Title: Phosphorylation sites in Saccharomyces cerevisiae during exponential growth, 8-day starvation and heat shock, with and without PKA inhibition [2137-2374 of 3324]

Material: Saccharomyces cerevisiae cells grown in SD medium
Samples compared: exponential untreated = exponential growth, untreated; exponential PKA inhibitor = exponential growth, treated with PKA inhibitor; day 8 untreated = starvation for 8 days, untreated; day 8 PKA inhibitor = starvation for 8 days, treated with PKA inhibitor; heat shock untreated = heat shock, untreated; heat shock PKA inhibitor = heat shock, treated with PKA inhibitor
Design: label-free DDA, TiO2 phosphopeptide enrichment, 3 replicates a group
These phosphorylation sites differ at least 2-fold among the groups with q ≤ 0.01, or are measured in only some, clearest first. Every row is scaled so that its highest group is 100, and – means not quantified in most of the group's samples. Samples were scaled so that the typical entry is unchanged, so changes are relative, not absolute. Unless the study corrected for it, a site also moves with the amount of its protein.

Gene	Residue	Protein id	Protein name	exponential untreated	exponential PKA inhibitor	day 8 untreated	day 8 PKA inhibitor	heat shock untreated	heat shock PKA inhibitor
OAF1	S144	P39720	Oleate-activated transcription factor 1	45	50	41	20	76	100
CDC48	S519	P25694	Cell division control protein 48	21	21	–	–	72	100
YPK2	S81	P18961	Serine/threonine-protein kinase YPK2/YKR2	–	–	21	100	–	–
TPS3	S193	P38426	Trehalose synthase complex regulatory subunit TPS3	100	81	19	53	52	97
HER1	S280	Q12276	HMG2-induced ER-remodeling protein 1	19	31	61	100	55	–
PDC1	T514	P06169	Pyruvate decarboxylase isozyme 1	–	–	100	18	34	–
AIM21	S627	P40563	Altered inheritance of mitochondria protein 21	–	–	100	21	–	–
YOL036W	S161	Q08206	Uncharacterized protein YOL036W	28	21	–	–	100	49
CDC14	S467	Q00684	Tyrosine-protein phosphatase CDC14	100	77	42	32	90	64
BRE5	S187	P53741	UBP3-associated protein BRE5	100	–	20	50	93	70
MRE11	S560	P32829	Double-strand break repair protein MRE11	41	46	24	44	36	100
TRS120	S362	Q04183	Trafficking protein particle complex II-specific subunit 120	100	97	–	–	28	–
EDE1	T1307	P34216	EH domain-containing and endocytosis protein 1	17	–	100	69	–	–
GAL4	S726 and/or S729	P04386	Regulatory protein GAL4	–	33	30	100	–	22
KEL1	T463	P38853	Kelch repeat-containing protein 1	–	–	100	30	–	–
PCL6	S25	P40038	PHO85 cyclin-6	100	89	–	32	19	29
PDS1	S170	P40316	Securin	100	–	–	–	21	–
GGA1	S378	Q06336	ADP-ribosylation factor-binding protein GGA1	30	25	48	100	39	–
RPD3	T394	P32561	Histone deacetylase RPD3	29	41	100	42	33	36
GLC8	S74	P41818	Protein GLC8	–	–	27	100	–	–
SPC110	T414	P32380	Spindle pole body component 110	91	100	56	25	88	72
TFB6	S131	Q08816	General transcription and DNA repair factor IIH subunit TFB6	86	19	–	47	42	100
ESC1	S1145	Q03661	Silent chromatin protein ESC1	90	56	26	52	100	91
NAM7	S495	P30771	ATP-dependent helicase NAM7	–	–	100	23	–	–
HPR1	S675	P17629	THO complex subunit HPR1	100	53	–	–	23	–
VTS1	S311	Q08831	RNA-binding protein VTS1	96	100	62	30	77	81
AGE2	S197	P40529	ADP-ribosylation factor GTPase-activating protein effector protein 2	35	27	100	52	35	25
REG1	S576	Q00816	Resistance to glucose repression protein 1	42	26	77	100	28	45
HXT2	S13	P23585	High-affinity glucose transporter HXT2	29	100	–	–	72	21
CAB3	S225	P36076	Coenzyme A biosynthesis protein 3	–	–	100	21	–	–
YLR419W	T13	Q06698	Putative ATP-dependent RNA helicase YLR419W	32	30	100	58	25	20
ENT2	S173	Q05785	Epsin-2	27	23	30	100	29	37
MNN9	S2	P39107	Mannan polymerase complexes subunit MNN9	–	–	100	20	–	–
RPS3	S221	P05750	Small ribosomal subunit protein uS3	84	83	68	26	100	87
FPR1	T34	P20081	FK506-binding protein 1	–	–	100	35	–	–
TMA10	S79	Q06177	Translation machinery-associated protein 10	24	–	64	100	77	–
SPA2	S865 and/or S868	P23201	Protein SPA2	26	47	–	100	57	71
VRP1	S720	P37370	Verprolin	29	100	–	16	29	10
CYC8	S943	P14922	General transcriptional corepressor CYC8	35	26	52	100	20	38
BUL2	S21	Q03758	Ubiquitin ligase-binding protein BUL2	–	100	27	38	20	–
TGL4	S749	P36165	Triacylglycerol lipase 4	21	24	21	100	21	–
GPM1	S197	P00950	Phosphoglycerate mutase 1	28	32	82	100	62	39
YGR126W	S182	P53274	Uncharacterized protein YGR126W	–	–	21	100	–	–
NRT1	T593	Q08485	Nicotinamide riboside transporter 1	100	–	–	–	23	–
EIS1	S168	Q05050	Eisosome protein 1	27	59	100	56	–	–
CUE5	S36	Q08412	Ubiquitin-binding protein CUE5	32	24	83	70	54	100
STB1	T419	P42845	Protein STB1	84	64	–	19	100	90
BAP2	S87	P38084	Leu/Val/Ile amino-acid permease	46	21	–	–	100	61
KIN1	S663	P13185	Serine/threonine protein kinase KIN1	25	40	66	100	53	33
LAM4	S747	P38800	Membrane-anchored lipid-binding protein LAM4	–	–	23	100	–	–
SPC29	S65	P33419	Spindle pole component 29	41	79	–	22	100	43
CHS3	T538	P29465	Chitin synthase 3	100	18	–	–	22	–
EMI2	S184	Q04409	Putative glucokinase-2	–	–	100	23	–	–
PMT2	S39	P31382	Dolichyl-phosphate-mannose--protein mannosyltransferase 2	100	91	20	40	73	67
ATG9	S787	Q12142	Autophagy-related protein 9	28	40	–	100	45	31
MUK1	S526	Q02866	Protein MUK1	96	100	33	33	83	35
MDS3	S770	P53094	Negative regulator of sporulation MDS3	100	–	–	20	46	–
YOL036W	S158	Q08206	Uncharacterized protein YOL036W	33	25	–	–	100	58
TCO89	S107	Q08921	Target of rapamycin complex 1 subunit TCO89	81	69	29	57	95	100
TBF1	T353	Q02457	Protein TBF1	–	–	100	24	–	19
SRC1	S290	Q03707	Inner nuclear membrane protein SRC1	–	–	14	–	100	61
GIP3	S281	Q03016	GLC7-interacting protein 3	–	–	48	26	100	86
TOP1	S49	P04786	DNA topoisomerase 1	65	53	53	27	100	69
SYP1	S390	P25623	Suppressor of yeast profilin deletion	37	40	100	21	82	89
BOI2	S528	P39969	BEM1-interacting protein 2	65	100	–	–	37	25
CDC37	S172	P06101	Hsp90 co-chaperone Cdc37	–	–	100	83	17	12
PMD1	S1307	P32634	Negative regulator of sporulation PMD1	100	–	41	19	–	–
GIN4	S406	Q12263	Serine/threonine-protein kinase GIN4	98	41	–	–	100	43
RBS1	S170	Q05672	RNA-binding suppressor of PAS kinase protein 1	40	54	40	–	100	65
SPC29	S59	P33419	Spindle pole component 29	44	85	–	24	100	47
NPR3	S315	P38742	Nitrogen permease regulator 3	–	–	100	–	26	15
PCL8	S145	Q08966	PHO85 cyclin-8	18	–	73	100	–	35
KIP2	S72	P28743	Kinesin-like protein KIP2	100	26	–	–	–	–
PSD1	S253	P39006	Phosphatidylserine decarboxylase proenzyme 1, mitochondrial	100	62	–	–	–	18
UBX6	S369	P47049	UBX domain-containing protein 6	42	100	42	–	25	29
PKC1	S83	P24583	Protein kinase C-like 1	43	100	–	–	–	18
RPH1	S584	P39956	DNA damage-responsive transcriptional repressor RPH1	48	33	38	100	23	–
RBS1	S447	Q05672	RNA-binding suppressor of PAS kinase protein 1	43	35	–	–	100	54
GIS1	S425	Q03833	Transcriptional activator/repressor GIS1	26	58	28	42	44	100
RSC8	S44	P43609	Chromatin structure-remodeling complex protein RSC8	–	–	28	100	–	–
SIP5	S434	P40210	Protein SIP5	–	–	69	24	–	100
PTK2	S15	P47116	Serine/threonine-protein kinase PTK2/STK2	–	–	100	30	–	–
SEC53	S144	P07283	Phosphomannomutase	–	–	100	57	29	31
MAM3	S614 and/or T617	Q12296	Protein MAM3	19	25	–	–	40	100
RMT2	S184	Q03305	Protein arginine N-methyltransferase 2	86	86	–	–	100	35
BFR1	S315	P38934	Nuclear segregation protein BFR1	–	–	100	36	–	–
SNU114	T88	P36048	Pre-mRNA-splicing factor SNU114	23	30	100	35	47	38
TPI1	S71	P00942	Triosephosphate isomerase	64	80	57	29	100	78
YGR130C	S347	P53278	Uncharacterized protein YGR130C	–	100	–	–	–	22
EAP1	T391	P36041	Protein EAP1	50	100	87	32	48	48
TOM70	S77	P07213	Mitochondrial import receptor subunit TOM70	–	–	–	67	100	23
SMY1	S624	P32364	Kinesin-related protein SMY1	–	–	100	20	–	–
GIP2	S51	P40036	GLC7-interacting protein 2	41	–	81	100	24	–
FTH1	S449	P38310	Iron transporter FTH1	96	100	–	21	–	–
CHS1	S270	P08004	Chitin synthase 1	80	71	–	24	100	68
CRN1	S463	Q06440	Coronin-like protein	93	100	99	19	83	61
RIX7	S158	Q07844	Ribosome biogenesis ATPase RIX7	68	–	100	28	39	–
OSH3	T603 and/or S608	P38713	Oxysterol-binding protein homolog 3	100	–	–	–	22	–
GIS1	S690	Q03833	Transcriptional activator/repressor GIS1	38	100	34	90	36	87
SWH1	S691	P35845	Oxysterol-binding protein homolog 1	46	100	–	18	59	57
SKT5	S56	P34226	Chitin synthase regulator SKT5	–	23	–	33	100	62
YPL150W	S445	Q12152	Putative serine/threonine-protein kinase YPL150W	100	89	–	27	97	69
SAK1	S41	P38990	SNF1-activating kinase 1	–	–	100	23	57	56
YJL055W	T115	P47044	LOG family protein YJL055W	–	–	100	74	–	26
KIN4	S384	Q01919	Serine/threonine-protein kinase KIN4	100	94	54	–	64	29
SKY1	S453	Q03656	Serine/threonine-protein kinase SKY1	55	100	50	31	69	59
YGR054W	S473	P53235	Eukaryotic translation initiation factor 2A	–	–	100	21	–	–
POR1	T103	P04840	Non-selective voltage-gated ion channel 1	–	27	100	44	24	62
TDA1	S546	Q03533	Serine/threonine-protein kinase TDA1	26	100	–	22	–	49
ALY2	S1023	P47029	Arrestin-related trafficking adapter 3	56	100	20	35	69	74
RRB1	S5	Q04225	Ribosome assembly protein RRB1	100	72	–	18	56	–
RCN2	T132	Q12044	Regulator of calcineurin 2	–	–	61	100	26	61
ENT2	T468	Q05785	Epsin-2	33	62	56	100	27	33
AGE2	S200	P40529	ADP-ribosylation factor GTPase-activating protein effector protein 2	72	–	100	82	81	20
RCN2	S157	Q12044	Regulator of calcineurin 2	–	100	–	29	26	33
RAS2	T263	P01120	Ras-like protein 2	60	92	–	100	23	–
PKH3	S680	Q03306	Serine/threonine-protein kinase PKH3	25	32	90	63	100	51
SEG1	S65	Q04279	Eisosome protein SEG1	90	100	29	–	84	46
PKC1	S786	P24583	Protein kinase C-like 1	46	100	61	26	21	–
HBT1	S661	Q07653	Protein HBT1	–	–	34	100	23	57
TUP1	S253	P16649	General transcriptional corepressor TUP1	21	21	51	100	48	49
RPB2	S156	P08518	DNA-directed RNA polymerase II subunit RPB2	–	–	100	25	–	–
GDE1	S256	Q02979	Glycerophosphocholine phosphodiesterase GDE1	37	58	100	52	27	37
YGR250C	S590	P53316	Uncharacterized RNA-binding protein YGR250C	–	14	100	68	–	14
FKH2	S832	P41813	Fork head protein homolog 2	100	52	–	17	49	–
AKL1	T603	P38080	Serine/threonine-protein kinase AKL1	–	–	100	61	–	27
HXT2	S17 and/or S20	P23585	High-affinity glucose transporter HXT2	36	49	–	–	100	46
TFG1	S19	P41895	Transcription initiation factor IIF subunit alpha	–	44	–	24	100	42
YDL124W	S91	Q07551	NADPH-dependent alpha-keto amide reductase	–	25	100	82	35	33
GLO3	S389	P38682	ADP-ribosylation factor GTPase-activating protein GLO3	42	35	100	20	47	51
SMI1	S202	P32566	Cell wall assembly regulator SMI1	–	–	23	19	–	100
PSP1	S31	P50896	Protein PSP1	37	31	100	98	21	23
TCB3	S1346	Q03640	Tricalbin-3	38	29	22	67	100	49
ZDS1	S691	P50111	Protein ZDS1	37	23	100	–	100	–
RTK1	S104	Q12100	Probable serine/threonine-protein kinase RTK1	36	59	33	100	–	–
LEU1	S82	P07264	3-isopropylmalate dehydratase	24	–	100	–	–	–
TDA1	S483	Q03533	Serine/threonine-protein kinase TDA1	–	–	20	100	–	–
ABP140	T292	Q08641	tRNA(Thr) (cytosine(32)-N(3))-methyltransferase	–	–	100	20	–	–
LSB3	S402	P43603	LAS seventeen-binding protein 3	–	–	100	24	–	–
ALR1	S357	Q08269	Magnesium transporter ALR1	100	49	–	–	23	22
TKL1	S335	P23254	Transketolase 1	75	69	100	25	84	83
RPC53	T232	P25441	DNA-directed RNA polymerase III subunit RPC4	65	100	66	24	82	79
MLF3	S189	P32047	Protein MLF3	77	100	–	–	33	31
DOT6	S563	P40059	Transcriptional regulatory protein DOT6	100	40	–	–	30	16
CDC37	S14	P06101	Hsp90 co-chaperone Cdc37	26	22	21	77	86	100
MDS3	S1387	P53094	Negative regulator of sporulation MDS3	100	44	26	79	65	82
HAL5	S273	P38970	Serine/threonine-protein kinase HAL5	22	43	27	22	100	95
SGT1	S165	Q08446	Protein SGT1	–	12	–	100	–	–
PRP24	S19	P49960	U4/U6 snRNA-associated-splicing factor PRP24	–	37	52	100	29	39
IPP1	S266	P00817	Inorganic pyrophosphatase	26	37	100	23	53	73
SPA2	S988	P23201	Protein SPA2	92	94	25	28	71	100
NUP60	S352	P39705	Nucleoporin NUP60	100	51	–	19	32	–
RPD3	S388	P32561	Histone deacetylase RPD3	86	100	37	31	70	69
MDS3	S693	P53094	Negative regulator of sporulation MDS3	100	23	23	62	44	26
BUD3	S794	P25558	Bud site selection protein 3	72	71	23	–	100	51
SIC1	T33	P38634	Protein SIC1	–	16	100	22	–	–
VMA2	S4	P16140	V-type proton ATPase subunit B	39	21	83	100	22	63
TAF4	S4	P50105	Transcription initiation factor TFIID subunit 4	100	60	22	54	32	45
HOM3	T507	P10869	Aspartokinase	21	34	100	41	36	47
LRE1	S371	P25579	Laminarase-resistance protein LRE1	100	–	–	19	–	–
BCH2	S568	P36122	Protein BCH2	77	100	24	37	59	63
EDE1	T251	P34216	EH domain-containing and endocytosis protein 1	66	100	24	21	36	69
SEC53	S2	P07283	Phosphomannomutase	–	–	100	27	73	62
TOM20	S172	P35180	Mitochondrial import receptor subunit TOM20	64	100	–	–	52	23
HXT1	S44	P32465	Low-affinity glucose transporter HXT1	100	98	–	–	54	29
CBF5	T378	P33322	H/ACA ribonucleoprotein complex subunit CBF5	–	–	100	62	23	24
RNR4	T334	P49723	Ribonucleoside-diphosphate reductase small chain 2	22	–	52	100	–	–
AUR1	S392	P36107	Inositol phosphorylceramide synthase catalytic subunit AUR1	72	100	–	–	55	20
BIO3	S298	P50277	Adenosylmethionine-8-amino-7-oxononanoate aminotransferase	–	–	22	100	–	–
PUP2	S56	P32379	Proteasome subunit alpha type-5	26	61	100	83	27	56
PMT2	S38	P31382	Dolichyl-phosphate-mannose--protein mannosyltransferase 2	98	100	22	42	97	88
MAF1	S346	P41910	Repressor of RNA polymerase III transcription MAF1	36	–	100	44	27	–
SNU66	S268	Q12420	66 kDa U4/U6.U5 small nuclear ribonucleoprotein component	42	23	37	36	86	100
TDH3	S201	P00359	Glyceraldehyde-3-phosphate dehydrogenase 3	70	80	100	29	70	54
BEM1	S258	P29366	Bud emergence protein 1	34	100	24	40	32	49
PMD1	S817	P32634	Negative regulator of sporulation PMD1	100	–	–	–	26	–
LHP1	S259	P33399	La protein homolog	–	–	100	34	–	24
NEO1	S80 and/or S81	P40527	Phospholipid-transporting ATPase NEO1	–	–	100	25	–	–
DGR2	S45	P32330	2-deoxy-glucose resistant protein 2	–	–	32	100	–	–
STE2	T384	D6VTK4	Pheromone alpha factor receptor	100	–	–	–	42	22
TOD6	S280	P34219	Transcriptional regulatory protein TOD6	100	–	–	20	–	–
ZRG8	S407	P40021	Zinc-regulated protein 8	58	23	76	25	89	100
BUD3	T1504	P25558	Bud site selection protein 3	–	100	–	–	34	24
ADH1	S316	P00330	Alcohol dehydrogenase 1	60	42	27	27	100	84
NET1	S437	P47035	Nucleolar protein NET1	–	–	–	100	19	–
YNL115C	T248 and/or S251	P53925	Uncharacterized vacuolar membrane protein YNL115C	41	43	–	100	28	–
YNR014W	S136	P53719	Uncharacterized protein YNR014W	100	80	34	–	53	68
PSK2	S691	Q08217	Serine/threonine-protein kinase PSK2	100	–	–	–	45	28
TOS7	S232	Q08157	Uncharacterized membrane protein TOS7	100	79	–	–	86	30
NBP1	S260	P52919	NAP1-binding protein	100	64	24	21	47	–
HEK2	S362	P38199	Heterogeneous nuclear rnp K-like protein 2	35	27	22	–	100	50
HOF1	S421	Q05080	Cytokinesis protein 2	100	68	–	–	28	30
ULP1	S127	Q02724	Ubiquitin-like-specific protease 1	75	100	32	52	83	51
KIN4	S388	Q01919	Serine/threonine-protein kinase KIN4	100	94	59	–	73	29
PBP4	S22	Q07362	Protein PBP4	55	–	24	30	100	63
RPN8	S317	Q08723	26S proteasome regulatory subunit RPN8	92	79	100	36	56	34
HOM2	S318	P13663	Aspartate-semialdehyde dehydrogenase	58	35	79	20	100	70
RPH1	S412	P39956	DNA damage-responsive transcriptional repressor RPH1	48	79	58	100	32	46
BEM3	S210	P32873	GTPase-activating protein BEM3	100	22	–	–	–	–
TAO3	S2348	P40468	Cell morphogenesis protein PAG1	26	100	–	–	44	–
NNK1	S636	P36003	Nitrogen network kinase 1	100	67	22	–	–	–
CUE5	T346	Q08412	Ubiquitin-binding protein CUE5	32	24	60	100	36	24
OSH2	S825	Q12451	Oxysterol-binding protein homolog 2	100	93	41	45	52	30
MSC3	S390	Q05812	Meiotic sister-chromatid recombination protein 3	100	–	32	51	–	–
ECM21	S527	P38167	Protein ECM21	63	26	–	–	63	100
APL3	S733 and/or S736	P38065	AP-2 complex subunit alpha	60	84	–	27	100	49
OAF1	S155	P39720	Oleate-activated transcription factor 1	61	26	–	–	100	57
RLM1	S377	Q12224	Transcription factor RLM1	80	100	–	26	55	36
ASK10	S948	P48361	Activator of SKN7 protein 10	100	–	–	26	39	20
KNS1	S583	P32350	Dual specificity protein kinase KNS1	–	–	39	100	–	–
LSB3	S397	P43603	LAS seventeen-binding protein 3	100	95	42	82	26	39
BUD2	S1071	P33314	Inhibitory regulator protein BUD2/CLA2	37	–	20	86	83	100
PWP2	S651	P25635	Periodic tryptophan protein 2	42	20	95	–	100	–
SOL1	T320	P50278	6-phosphogluconolactonase-like protein 1	33	64	84	100	85	86
POR1	S2	P04840	Non-selective voltage-gated ion channel 1	32	42	100	31	60	49
YSP2	S572	Q06681	Membrane-anchored lipid-binding protein YSP2	100	80	–	35	75	30
PAL1	S113	Q05518	Protein PAL1	–	–	–	22	100	–
MSS4	T296	P38994	Phosphatidylinositol 4-phosphate 5-kinase MSS4	–	–	100	83	24	–
SNU66	S332	Q12420	66 kDa U4/U6.U5 small nuclear ribonucleoprotein component	47	91	–	–	29	100
TBS1	S483	P38114	Uncharacterized transcriptional regulatory protein TBS1	30	25	100	–	–	44
SCP1	S11	Q08873	Transgelin	88	100	31	46	27	41
AHP1	S116	P38013	Peroxiredoxin AHP1	25	–	32	100	–	–
AVT1	T181	P47082	Vacuolar amino acid transporter 1	39	21	–	–	72	100
TGL1	S492	P34163	Sterol esterase TGL1	47	21	49	100	49	31
BLM10	S56	P43583	Proteasome activator BLM10	39	26	95	100	37	41
GPA2	S117	P10823	Guanine nucleotide-binding protein alpha-2 subunit	25	59	44	100	26	45
SIS2	S54	P36024	Phosphopantothenoylcysteine decarboxylase subunit SIS2	47	54	93	–	100	39
ISF1	S119	P32488	Increasing suppression factor 1	30	46	61	36	100	76
GIN4	S471	Q12263	Serine/threonine-protein kinase GIN4	100	39	–	–	82	99
UTP14	S668	Q04500	U3 small nucleolar RNA-associated protein 14	32	–	31	26	100	–
BEM3	S324	P32873	GTPase-activating protein BEM3	100	37	–	–	45	29
RAD23	S138	P32628	UV excision repair protein RAD23	–	100	31	37	20	–
SEG1	S461	Q04279	Eisosome protein SEG1	22	24	66	100	27	24
TPI1	S211	P00942	Triosephosphate isomerase	23	–	–	100	–	–
IMH1	S827	Q06704	Golgin IMH1	81	100	–	18	73	36
MED1	S423	Q12321	Mediator of RNA polymerase II transcription subunit 1	–	–	100	21	–	–
MLP1	S1874	Q02455	Protein MLP1	59	50	78	100	29	26
PTK2	S755	P47116	Serine/threonine-protein kinase PTK2/STK2	51	100	–	21	26	24